Serum organic acids and related metabolites in mice after cecal ligation and puncture or sham surgery, with or without oral serine (negative-mode LC-MS)

Sepsis was induced in mice by cecal ligation and puncture, and control mice had a sham operation. All mice received fluids and imipenem/cilastatin. They were gavaged with water, unlabelled serine or 13C3-serine at 6 and 18 hours, and serum was taken at 24 hours. Semi-polar metabolites were profiled by reversed-phase LC-MS in negative ion mode.

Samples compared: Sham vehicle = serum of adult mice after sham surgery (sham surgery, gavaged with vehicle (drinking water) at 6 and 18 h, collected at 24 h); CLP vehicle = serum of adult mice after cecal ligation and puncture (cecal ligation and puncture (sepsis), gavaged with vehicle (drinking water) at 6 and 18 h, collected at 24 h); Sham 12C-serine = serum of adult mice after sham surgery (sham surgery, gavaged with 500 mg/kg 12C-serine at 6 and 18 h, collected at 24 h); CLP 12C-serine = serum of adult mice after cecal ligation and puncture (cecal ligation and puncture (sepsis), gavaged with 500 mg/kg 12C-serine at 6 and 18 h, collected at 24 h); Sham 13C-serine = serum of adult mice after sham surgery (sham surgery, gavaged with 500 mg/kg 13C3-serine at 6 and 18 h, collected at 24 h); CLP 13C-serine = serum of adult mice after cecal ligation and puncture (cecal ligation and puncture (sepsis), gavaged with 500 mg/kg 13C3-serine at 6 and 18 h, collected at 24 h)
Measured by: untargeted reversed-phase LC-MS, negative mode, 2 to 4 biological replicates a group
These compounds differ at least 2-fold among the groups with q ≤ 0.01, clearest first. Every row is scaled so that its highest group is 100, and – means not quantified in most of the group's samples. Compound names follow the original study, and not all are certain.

molecule,Sham vehicle,CLP vehicle,Sham 12C-serine,CLP 12C-serine,Sham 13C-serine,CLP 13C-serine
N-Glycolylneuraminic acid,<1,50,<1,50,<1,100
Itaconic acid,9,100,10,73,8,93
2-Oxoglutaric acid,73,17,100,32,76,29
Uracil,33,77,17,40,32,100
Succinic acid,100,44,73,10,100,76
Fumaric acid,100,20,68,42,87,36
Malic acid,100,17,61,38,74,33
Glycolic acid,87,35,91,36,100,61

Itaconic acid is higher in all three CLP groups than in the matching sham groups. This fits its production by activated macrophages through the enzyme IRG1 (ACOD1) during infection. In contrast, the citric acid cycle intermediates 2-oxoglutarate, fumarate and malate are lower after CLP, and N-glycolylneuraminic acid is higher.